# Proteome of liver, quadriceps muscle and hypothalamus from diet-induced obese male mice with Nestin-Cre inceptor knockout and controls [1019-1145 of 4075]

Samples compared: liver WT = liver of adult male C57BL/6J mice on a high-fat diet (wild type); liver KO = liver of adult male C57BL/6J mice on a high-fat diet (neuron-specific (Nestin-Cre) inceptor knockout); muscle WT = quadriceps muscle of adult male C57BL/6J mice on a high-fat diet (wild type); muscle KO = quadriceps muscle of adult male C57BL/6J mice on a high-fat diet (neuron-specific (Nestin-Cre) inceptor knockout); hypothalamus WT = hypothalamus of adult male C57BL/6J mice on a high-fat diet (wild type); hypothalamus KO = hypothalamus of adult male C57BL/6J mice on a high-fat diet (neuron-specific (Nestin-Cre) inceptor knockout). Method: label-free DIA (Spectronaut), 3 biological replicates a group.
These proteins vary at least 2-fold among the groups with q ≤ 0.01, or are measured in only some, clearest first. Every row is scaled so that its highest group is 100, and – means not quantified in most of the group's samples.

- Plcb4, 1-phosphatidylinositol 4,5-bisphosphate phosphodiesterase [Q91UZ1]: liver WT = 4, liver KO = 10, muscle WT = 31, muscle KO = –, hypothalamus WT = 75, hypothalamus KO = 100
- Lap3, Cytosol aminopeptidase [Q9CPY7]: liver WT = 100, liver KO = 95, muscle WT = 17, muscle KO = 20, hypothalamus WT = 24, hypothalamus KO = 24
- Otub1, Ubiquitin thioesterase OTUB1 [Q7TQI3]: liver WT = 17, liver KO = 16, muscle WT = 41, muscle KO = 40, hypothalamus WT = 100, hypothalamus KO = 97
- Agpat5, 1-acyl-sn-glycerol-3-phosphate acyltransferase epsilon [Q9D1E8]: liver WT = 18, liver KO = 13, muscle WT = 56, muscle KO = 46, hypothalamus WT = 98, hypothalamus KO = 100
- Fkbp1a, Peptidyl-prolyl cis-trans isomerase FKBP1A [P26883]: liver WT = 7, liver KO = 6, muscle WT = 37, muscle KO = 36, hypothalamus WT = 92, hypothalamus KO = 100
- Mlf2, Myeloid leukemia factor 2 [Q99KX1]: liver WT = 16, liver KO = 7, muscle WT = 90, muscle KO = 51, hypothalamus WT = 100, hypothalamus KO = 87
- Ranbp6, Ran-binding protein 6 [Q8BIV3]: liver WT = 10, liver KO = 5, muscle WT = –, muscle KO = –, hypothalamus WT = 100, hypothalamus KO = 94
- Chchd6, MICOS complex subunit Mic25 [Q91VN4]: liver WT = 6, liver KO = 6, muscle WT = 6, muscle KO = 10, hypothalamus WT = 100, hypothalamus KO = 93
- Gldc, Glycine dehydrogenase (decarboxylating), mitochondrial [Q91W43]: liver WT = 35, liver KO = 100, muscle WT = –, muscle KO = 13, hypothalamus WT = 3, hypothalamus KO = 3
- Fyco1, FYVE and coiled-coil domain-containing protein 1 [Q8VDC1]: liver WT = 33, liver KO = 33, muscle WT = 72, muscle KO = 100, hypothalamus WT = 11, hypothalamus KO = 9
- Fam131b, Isoform of Q3TY60, Protein FAM131B [E9Q8P8]: liver WT = –, liver KO = –, muscle WT = 6, muscle KO = –, hypothalamus WT = 100, hypothalamus KO = 95
- Stk39, STE20/SPS1-related proline-alanine-rich protein kinase [Q9Z1W9]: liver WT = –, liver KO = 1, muscle WT = 100, muscle KO = –, hypothalamus WT = 14, hypothalamus KO = 16
- Map2k1, Dual specificity mitogen-activated protein kinase kinase 1 [P31938]: liver WT = 10, liver KO = 12, muscle WT = 23, muscle KO = 19, hypothalamus WT = 100, hypothalamus KO = 80
- Arfgap1, Isoform of Q9EPJ9, Arf-GAP domain-containing protein [V9GWV1]: liver WT = 13, liver KO = 12, muscle WT = 14, muscle KO = 13, hypothalamus WT = 100, hypothalamus KO = 87
- Atp1b3, Sodium/potassium-transporting ATPase subunit beta-3 [P97370]: liver WT = 12, liver KO = 11, muscle WT = 9, muscle KO = 7, hypothalamus WT = 100, hypothalamus KO = 96
- Nat8f1, Isoform of Q9JIZ0, N-acetyltransferase 8 (GCN5-related) family member 1 [E9PUL7]: liver WT = 100, liver KO = 55, muscle WT = –, muscle KO = –, hypothalamus WT = 5, hypothalamus KO = 4
- Kras, GTPase KRas [P32883]: liver WT = 14, liver KO = 16, muscle WT = 13, muscle KO = 12, hypothalamus WT = 100, hypothalamus KO = 95
- Aldh18a1, Delta-1-pyrroline-5-carboxylate synthase [Q9Z110]: liver WT = 6, liver KO = 12, muscle WT = 49, muscle KO = 27, hypothalamus WT = 100, hypothalamus KO = 91
- Cacna2d2, Voltage-dependent calcium channel subunit alpha-2/delta-2 [Q6PHS9]: liver WT = 6, liver KO = –, muscle WT = 8, muscle KO = 9, hypothalamus WT = 100, hypothalamus KO = 99
- Aco2, Aconitate hydratase, mitochondrial [Q99KI0]: liver WT = 11, liver KO = 11, muscle WT = 89, muscle KO = 100, hypothalamus WT = 51, hypothalamus KO = 50
- Padi2, Protein-arginine deiminase type-2 [Q08642]: liver WT = –, liver KO = –, muscle WT = 85, muscle KO = 100, hypothalamus WT = 7, hypothalamus KO = 9
- Napa, Alpha-soluble NSF attachment protein [Q9DB05]: liver WT = 16, liver KO = 12, muscle WT = 23, muscle KO = 18, hypothalamus WT = 100, hypothalamus KO = 95
- Nyap1, Neuronal tyrosine-phosphorylated phosphoinositide-3-kinase adapter 1 [Q6PFX7]: liver WT = –, liver KO = 3, muscle WT = –, muscle KO = –, hypothalamus WT = 100, hypothalamus KO = 76
- Cadps2, Calcium-dependent secretion activator 2 [Q8BYR5]: liver WT = 17, liver KO = 8, muscle WT = –, muscle KO = –, hypothalamus WT = 100, hypothalamus KO = 98
- Snx27, Sorting nexin-27 [Q3UHD6]: liver WT = 14, liver KO = 12, muscle WT = 26, muscle KO = 26, hypothalamus WT = 100, hypothalamus KO = 95
- Ampd3, AMP deaminase 3 [O08739]: liver WT = 4, liver KO = 7, muscle WT = 28, muscle KO = 36, hypothalamus WT = 100, hypothalamus KO = 94
- Cmtm4, CKLF-like MARVEL transmembrane domain-containing protein 4 [Q8CJ61]: liver WT = 7, liver KO = 3, muscle WT = –, muscle KO = –, hypothalamus WT = 97, hypothalamus KO = 100
- Enpep, Glutamyl aminopeptidase [P16406]: liver WT = 94, liver KO = 100, muscle WT = 27, muscle KO = 29, hypothalamus WT = 13, hypothalamus KO = 14
- Cbr2, Carbonyl reductase [NADPH] 2 [P08074]: liver WT = –, liver KO = –, muscle WT = 100, muscle KO = 51, hypothalamus WT = –, hypothalamus KO = 3
- Tax1bp1, Tax1-binding protein 1 homolog [Q3UKC1]: liver WT = 24, liver KO = 5, muscle WT = –, muscle KO = –, hypothalamus WT = 100, hypothalamus KO = 94
- Twf2, Twinfilin-2 [Q9Z0P5]: liver WT = 13, liver KO = 11, muscle WT = 86, muscle KO = 100, hypothalamus WT = 77, hypothalamus KO = 69
- Gna11, Guanine nucleotide-binding protein subunit alpha-11 [P21278]: liver WT = 19, liver KO = 21, muscle WT = 26, muscle KO = 26, hypothalamus WT = 100, hypothalamus KO = 97
- Lmf2, Lipase maturation factor 2 [Q8C3X8]: liver WT = 72, liver KO = 92, muscle WT = 100, muscle KO = 81, hypothalamus WT = 14, hypothalamus KO = 9
- Aspa, Aspartoacylase [Q8R3P0]: liver WT = 15, liver KO = 12, muscle WT = 12, muscle KO = 9, hypothalamus WT = 80, hypothalamus KO = 100
- Amacr, Alpha-methylacyl-CoA racemase [O09174]: liver WT = 100, liver KO = 96, muscle WT = 13, muscle KO = 14, hypothalamus WT = 6, hypothalamus KO = 6
- Mcfd2, Multiple coagulation factor deficiency protein 2 homolog [Q8K5B2]: liver WT = 40, liver KO = 100, muscle WT = 3, muscle KO = 3, hypothalamus WT = 6, hypothalamus KO = 5
- Tor1aip1, Torsin-1A-interacting protein 1 [Q921T2]: liver WT = 36, liver KO = 34, muscle WT = 100, muscle KO = 100, hypothalamus WT = 13, hypothalamus KO = 13
- Kyat1, Kynurenine--oxoglutarate transaminase 1 [Q8BTY1]: liver WT = 69, liver KO = 59, muscle WT = 97, muscle KO = 100, hypothalamus WT = 14, hypothalamus KO = 14
- Serpinh1, Serpin H1 [P19324]: liver WT = 36, liver KO = 53, muscle WT = 100, muscle KO = 86, hypothalamus WT = 11, hypothalamus KO = 13
- Arf3/Arf1, ADP-ribosylation factor 3 [P61205]: liver WT = 50, liver KO = 43, muscle WT = 14, muscle KO = 17, hypothalamus WT = 100, hypothalamus KO = 87
- Ppfibp1, Liprin-beta-1 [Q8C8U0]: liver WT = 85, liver KO = 100, muscle WT = 40, muscle KO = 32, hypothalamus WT = 9, hypothalamus KO = 8
- Reep1, Isoform of Q8BGH4, Receptor expression-enhancing protein [A0A1D5RLF1]: liver WT = –, liver KO = 100, muscle WT = 4, muscle KO = 4, hypothalamus WT = 3, hypothalamus KO = 3
- Cryz, Quinone oxidoreductase [P47199]: liver WT = 92, liver KO = 100, muscle WT = 27, muscle KO = 25, hypothalamus WT = 16, hypothalamus KO = 18
- Gstm5, Glutathione S-transferase Mu 5 [P48774]: liver WT = 17, liver KO = 14, muscle WT = 70, muscle KO = 82, hypothalamus WT = 97, hypothalamus KO = 100
- Pdia3, Protein disulfide-isomerase A3 [P27773]: liver WT = 100, liver KO = 90, muscle WT = 16, muscle KO = 16, hypothalamus WT = 56, hypothalamus KO = 51
- Cotl1, Coactosin-like protein [Q9CQI6]: liver WT = 8, liver KO = 4, muscle WT = –, muscle KO = –, hypothalamus WT = 99, hypothalamus KO = 100
- Bfar, Bifunctional apoptosis regulator [Q8R079]: liver WT = 32, liver KO = 41, muscle WT = 100, muscle KO = 69, hypothalamus WT = 6, hypothalamus KO = 7
- Gclm, Glutamate--cysteine ligase regulatory subunit [O09172]: liver WT = 100, liver KO = 78, muscle WT = 12, muscle KO = 13, hypothalamus WT = 37, hypothalamus KO = 37
- Ctps1, CTP synthase 1 [P70698]: liver WT = 5, liver KO = 5, muscle WT = 100, muscle KO = 43, hypothalamus WT = 19, hypothalamus KO = 19
- Enpp6, Glycerophosphocholine cholinephosphodiesterase ENPP6 [Q8BGN3]: liver WT = 4, liver KO = 2, muscle WT = –, muscle KO = –, hypothalamus WT = 60, hypothalamus KO = 100
- Ganab, Neutral alpha-glucosidase AB [Q8BHN3]: liver WT = 95, liver KO = 100, muscle WT = 16, muscle KO = 15, hypothalamus WT = 38, hypothalamus KO = 38
- Lss, Lanosterol synthase [Q8BLN5]: liver WT = 95, liver KO = 100, muscle WT = 8, muscle KO = 47, hypothalamus WT = 3, hypothalamus KO = 3
- Anxa1, Annexin A1 [P10107]: liver WT = 45, liver KO = 47, muscle WT = 77, muscle KO = 100, hypothalamus WT = 9, hypothalamus KO = 11
- Pgp, Glycerol-3-phosphate phosphatase [Q8CHP8]: liver WT = 21, liver KO = 19, muscle WT = 100, muscle KO = 97, hypothalamus WT = 55, hypothalamus KO = 60
- Ppp1r2, Protein phosphatase inhibitor 2 [Q9DCL8]: liver WT = 13, liver KO = 11, muscle WT = 42, muscle KO = 46, hypothalamus WT = 93, hypothalamus KO = 100
- Oard1, ADP-ribose glycohydrolase OARD1 [Q8R5F3]: liver WT = 64, liver KO = 100, muscle WT = 3, muscle KO = 53, hypothalamus WT = 4, hypothalamus KO = 5
- Mbl2, Mannose-binding protein C [P41317]: liver WT = 100, liver KO = 73, muscle WT = 7, muscle KO = 6, hypothalamus WT = 7, hypothalamus KO = 3
- Copg1, Coatomer subunit gamma-1 [Q9QZE5]: liver WT = 95, liver KO = 100, muscle WT = 28, muscle KO = 31, hypothalamus WT = 20, hypothalamus KO = 19
- Gstm1, Glutathione S-transferase Mu 1 [P10649]: liver WT = 100, liver KO = 95, muscle WT = 18, muscle KO = 23, hypothalamus WT = 14, hypothalamus KO = 14
- Mapk10, Isoform of Q61831, Mitogen-activated protein kinase [A0A5F8MP75]: liver WT = 12, liver KO = 16, muscle WT = 24, muscle KO = 25, hypothalamus WT = 100, hypothalamus KO = 75
- Brk1, Protein BRICK1 [Q91VR8]: liver WT = 8, liver KO = 4, muscle WT = –, muscle KO = –, hypothalamus WT = 99, hypothalamus KO = 100
- Sptb, Isoform of P15508, Spectrin beta chain [Q3UGX2]: liver WT = 14, liver KO = 7, muscle WT = 83, muscle KO = 100, hypothalamus WT = 38, hypothalamus KO = 40
- Jph1, Junctophilin-1 [Q9ET80]: liver WT = –, liver KO = –, muscle WT = 18, muscle KO = 100, hypothalamus WT = 3, hypothalamus KO = –
- Banf1, Barrier-to-autointegration factor [O54962]: liver WT = 16, liver KO = 13, muscle WT = 87, muscle KO = 100, hypothalamus WT = 27, hypothalamus KO = 29
- Agap3, Arf-GAP with GTPase, ANK repeat and PH domain-containing protein 3 [Q8VHH5]: liver WT = –, liver KO = 4, muscle WT = 7, muscle KO = 4, hypothalamus WT = 98, hypothalamus KO = 100
- Obscn, Obscurin [A2AAJ9]: liver WT = 3, liver KO = 8, muscle WT = 99, muscle KO = 100, hypothalamus WT = 2, hypothalamus KO = 5
- Ppp1r13b, Apoptosis-stimulating of p53 protein 1 [Q62415]: liver WT = 23, liver KO = 18, muscle WT = –, muscle KO = 8, hypothalamus WT = 99, hypothalamus KO = 100
- S100b, Protein S100-B [P50114]: liver WT = –, liver KO = –, muscle WT = 7, muscle KO = 8, hypothalamus WT = 84, hypothalamus KO = 100
- Bcam, Basal cell adhesion molecule [Q9R069]: liver WT = 8, liver KO = 9, muscle WT = 70, muscle KO = 100, hypothalamus WT = 46, hypothalamus KO = 54
- Mgat1, Alpha-1,3-mannosyl-glycoprotein 2-beta-N-acetylglucosaminyltransferase [P27808]: liver WT = 100, liver KO = 63, muscle WT = –, muscle KO = –, hypothalamus WT = 4, hypothalamus KO = 4
- Fmod, Fibromodulin [P50608]: liver WT = 3, liver KO = –, muscle WT = 29, muscle KO = 100, hypothalamus WT = –, hypothalamus KO = –
- Poglut3, Protein O-glucosyltransferase 3 [G5E897]: liver WT = 75, liver KO = 100, muscle WT = 1, muscle KO = 7, hypothalamus WT = 4, hypothalamus KO = 6
- Cpn1, Carboxypeptidase N catalytic chain [Q9JJN5]: liver WT = 100, liver KO = 82, muscle WT = 33, muscle KO = 28, hypothalamus WT = 14, hypothalamus KO = 5
- Appl1, DCC-interacting protein 13-alpha [Q8K3H0]: liver WT = 15, liver KO = 12, muscle WT = 42, muscle KO = 59, hypothalamus WT = 100, hypothalamus KO = 96
- Rpusd4, Pseudouridylate synthase RPUSD4, mitochondrial [Q9CWX4]: liver WT = 23, liver KO = 41, muscle WT = 100, muscle KO = 88, hypothalamus WT = 6, hypothalamus KO = 8
- Cd9, CD9 antigen [P40240]: liver WT = 4, liver KO = 4, muscle WT = 20, muscle KO = 23, hypothalamus WT = 92, hypothalamus KO = 100
- Eif2a, Eukaryotic translation initiation factor 2A [Q8BJW6]: liver WT = 70, liver KO = 89, muscle WT = 94, muscle KO = 100, hypothalamus WT = 12, hypothalamus KO = 11
- Mtnd4, NADH-ubiquinone oxidoreductase chain 4 [P03911]: liver WT = 12, liver KO = 15, muscle WT = 72, muscle KO = 100, hypothalamus WT = 16, hypothalamus KO = 18
- Oplah, 5-oxoprolinase [Q8K010]: liver WT = 100, liver KO = 93, muscle WT = 56, muscle KO = 72, hypothalamus WT = 17, hypothalamus KO = 20
- Pip4k2c, Phosphatidylinositol 5-phosphate 4-kinase type-2 gamma [Q91XU3]: liver WT = 13, liver KO = 15, muscle WT = –, muscle KO = –, hypothalamus WT = 100, hypothalamus KO = 89
- Wdr7, WD repeat-containing protein 7 [Q920I9]: liver WT = 3, liver KO = 4, muscle WT = –, muscle KO = –, hypothalamus WT = 100, hypothalamus KO = 97
- Dip2b, Isoform of Q3UH60, DIP2 disco-interacting protein 2 homolog B (Drosophila) [B2RQC7]: liver WT = 7, liver KO = 11, muscle WT = 15, muscle KO = 18, hypothalamus WT = 83, hypothalamus KO = 100
- Rapgef6, Isoform of Q5NCJ1, Rap guanine nucleotide exchange factor (GEF) 6 [A0A5F8MPT3]: liver WT = 12, liver KO = 3, muscle WT = –, muscle KO = –, hypothalamus WT = 96, hypothalamus KO = 100
- Ndufaf1, Complex I intermediate-associated protein 30, mitochondrial [Q9CWX2]: liver WT = 24, liver KO = 31, muscle WT = 81, muscle KO = 100, hypothalamus WT = 16, hypothalamus KO = 15
- Tmem109, Voltage-gated monoatomic cation channel TMEM109 [Q3UBX0]: liver WT = 13, liver KO = 8, muscle WT = 93, muscle KO = 100, hypothalamus WT = 16, hypothalamus KO = 15
- Ugt1a1, UDP-glucuronosyltransferase 1A1 [Q63886]: liver WT = 100, liver KO = 76, muscle WT = 7, muscle KO = 6, hypothalamus WT = 9, hypothalamus KO = –
- Gm4756, Predicted gene 4756 [A0A140LIS8]: liver WT = 100, liver KO = 83, muscle WT = 12, muscle KO = 11, hypothalamus WT = 8, hypothalamus KO = 10
- Rps11, Small ribosomal subunit protein uS17 [P62281]: liver WT = 88, liver KO = 100, muscle WT = 44, muscle KO = 47, hypothalamus WT = 12, hypothalamus KO = 14
- Rpl26, Large ribosomal subunit protein uL24 [P61255]: liver WT = 84, liver KO = 100, muscle WT = 51, muscle KO = 46, hypothalamus WT = 17, hypothalamus KO = 16
- Septin9, Septin-9 [Q80UG5]: liver WT = 52, liver KO = 45, muscle WT = 13, muscle KO = 22, hypothalamus WT = 97, hypothalamus KO = 100
- Carhsp1, Calcium-regulated heat stable protein 1 [Q9CR86]: liver WT = 88, liver KO = 100, muscle WT = 11, muscle KO = 11, hypothalamus WT = 40, hypothalamus KO = 40
- Arpc5l, Actin-related protein 2/3 complex subunit 5-like protein [Q9D898]: liver WT = 16, liver KO = 13, muscle WT = 15, muscle KO = 17, hypothalamus WT = 100, hypothalamus KO = 94
- Lasp1, LIM and SH3 domain protein 1 [Q61792]: liver WT = 26, liver KO = 29, muscle WT = 11, muscle KO = 8, hypothalamus WT = 100, hypothalamus KO = 98
- Pak3, Serine/threonine-protein kinase PAK 3 [Q61036]: liver WT = 17, liver KO = 15, muscle WT = 8, muscle KO = 8, hypothalamus WT = 100, hypothalamus KO = 87
- Rap2a, Ras-related protein Rap-2a [Q80ZJ1]: liver WT = –, liver KO = 4, muscle WT = –, muscle KO = –, hypothalamus WT = 94, hypothalamus KO = 100
- Serping1, Plasma protease C1 inhibitor [P97290]: liver WT = 100, liver KO = 82, muscle WT = 60, muscle KO = 61, hypothalamus WT = 13, hypothalamus KO = 10
- Pxmp4, Peroxisomal membrane protein 4 [Q9JJW0]: liver WT = 100, liver KO = 76, muscle WT = 22, muscle KO = –, hypothalamus WT = –, hypothalamus KO = 3
- Rtn4ip1, NAD(P)H oxidoreductase RTN4IP1, mitochondrial [Q924D0]: liver WT = 28, liver KO = 32, muscle WT = 77, muscle KO = 100, hypothalamus WT = 12, hypothalamus KO = 14
- Ptrhd1, Putative peptidyl-tRNA hydrolase PTRHD1 [D3Z4S3]: liver WT = 12, liver KO = 17, muscle WT = 85, muscle KO = 100, hypothalamus WT = 32, hypothalamus KO = 36
- Fggy, FGGY carbohydrate kinase domain-containing protein [A2AJL3]: liver WT = 95, liver KO = 100, muscle WT = –, muscle KO = –, hypothalamus WT = 5, hypothalamus KO = 4
- Dcaf8, DDB1- and CUL4-associated factor 8 [Q8N7N5]: liver WT = 43, liver KO = 67, muscle WT = 76, muscle KO = 100, hypothalamus WT = 11, hypothalamus KO = 12
- Inpp1, Inositol polyphosphate 1-phosphatase [P49442]: liver WT = 15, liver KO = 16, muscle WT = –, muscle KO = 6, hypothalamus WT = 100, hypothalamus KO = 90
- Esyt1, Extended synaptotagmin-1 [Q3U7R1]: liver WT = 33, liver KO = 30, muscle WT = 100, muscle KO = 84, hypothalamus WT = 16, hypothalamus KO = 17
- Enpp1, Ectonucleotide pyrophosphatase/phosphodiesterase family member 1 [P06802]: liver WT = 88, liver KO = 100, muscle WT = 12, muscle KO = 15, hypothalamus WT = 10, hypothalamus KO = 11
- Irgm1, Immunity-related GTPase family M protein 1 [Q60766]: liver WT = 100, liver KO = 82, muscle WT = 34, muscle KO = 29, hypothalamus WT = 13, hypothalamus KO = 16
- Sort1, Sortilin [Q6PHU5]: liver WT = 11, liver KO = –, muscle WT = 22, muscle KO = 28, hypothalamus WT = 96, hypothalamus KO = 100
- Slc22a4, Solute carrier family 22 member 4 [Q9Z306]: liver WT = 9, liver KO = 8, muscle WT = –, muscle KO = –, hypothalamus WT = 100, hypothalamus KO = 95
- Dgkq, Diacylglycerol kinase theta [Q6P5E8]: liver WT = 5, liver KO = 7, muscle WT = –, muscle KO = –, hypothalamus WT = 100, hypothalamus KO = 92
- Rragd, Ras-related GTP-binding protein D [Q7TT45]: liver WT = 5, liver KO = 4, muscle WT = 47, muscle KO = 100, hypothalamus WT = 10, hypothalamus KO = 12
- Acaca, Acetyl-CoA carboxylase 1 [Q5SWU9]: liver WT = 100, liver KO = 92, muscle WT = 41, muscle KO = 46, hypothalamus WT = 16, hypothalamus KO = 16
- Cab39, Calcium-binding protein 39 [Q06138]: liver WT = 24, liver KO = 20, muscle WT = 96, muscle KO = 100, hypothalamus WT = 87, hypothalamus KO = 89
- Ppp2r5a, Serine/threonine-protein phosphatase 2A 56 kDa regulatory subunit alpha isoform [Q6PD03]: liver WT = 33, liver KO = 30, muscle WT = 96, muscle KO = 100, hypothalamus WT = 19, hypothalamus KO = 17
- Eppk1, Epiplakin [Q8R0W0]: liver WT = 23, liver KO = 29, muscle WT = 100, muscle KO = 94, hypothalamus WT = 9, hypothalamus KO = 9
- Hnrnpdl, Isoform of Q9Z130, Heterogeneous nuclear ribonucleoprotein D-like [D3YTQ3]: liver WT = 12, liver KO = 11, muscle WT = 28, muscle KO = 26, hypothalamus WT = 100, hypothalamus KO = 90
- Plxnb2, Plexin-B2 [B2RXS4]: liver WT = 91, liver KO = 100, muscle WT = 15, muscle KO = 16, hypothalamus WT = 85, hypothalamus KO = 86
- Trappc6b, Trafficking protein particle complex subunit 6B [Q9D289]: liver WT = 6, liver KO = 16, muscle WT = 10, muscle KO = 18, hypothalamus WT = 100, hypothalamus KO = 90
- Masp2, Mannan-binding lectin serine protease 2 [Q91WP0]: liver WT = 31, liver KO = 28, muscle WT = 100, muscle KO = 83, hypothalamus WT = 3, hypothalamus KO = –
- Ppp2cb/Ppp2ca, Serine/threonine-protein phosphatase 2A catalytic subunit beta isoform [P62715]: liver WT = 15, liver KO = 15, muscle WT = 34, muscle KO = 48, hypothalamus WT = 88, hypothalamus KO = 100
- Rap1gap, Rap1 GTPase-activating protein 1 [A2ALS5]: liver WT = 4, liver KO = –, muscle WT = –, muscle KO = –, hypothalamus WT = 82, hypothalamus KO = 100
- Ilk, Scaffold protein ILK [O55222]: liver WT = 41, liver KO = 42, muscle WT = 80, muscle KO = 100, hypothalamus WT = 15, hypothalamus KO = 16
- Fdft1, Squalene synthase [P53798]: liver WT = 100, liver KO = 71, muscle WT = –, muscle KO = –, hypothalamus WT = 9, hypothalamus KO = 7
- Sfxn5, Sideroflexin-5 [Q925N0]: liver WT = 11, liver KO = 10, muscle WT = –, muscle KO = –, hypothalamus WT = 98, hypothalamus KO = 100
- Acot9, Acyl-coenzyme A thioesterase 9, mitochondrial [Q9R0X4]: liver WT = 14, liver KO = 15, muscle WT = 86, muscle KO = 100, hypothalamus WT = 61, hypothalamus KO = 60
- Sugp2, SURP and G-patch domain-containing protein 2 [Q8CH09]: liver WT = –, liver KO = 6, muscle WT = 49, muscle KO = 44, hypothalamus WT = 100, hypothalamus KO = 96
- Alad, Delta-aminolevulinic acid dehydratase [P10518]: liver WT = 98, liver KO = 100, muscle WT = 18, muscle KO = 17, hypothalamus WT = 18, hypothalamus KO = 17
- Msi2, RNA-binding protein Musashi homolog 2 [Q920Q6]: liver WT = 21, liver KO = 15, muscle WT = 100, muscle KO = 92, hypothalamus WT = 31, hypothalamus KO = 27
- Emilin1, EMILIN-1 [Q99K41]: liver WT = 21, liver KO = 100, muscle WT = 57, muscle KO = 53, hypothalamus WT = –, hypothalamus KO = 2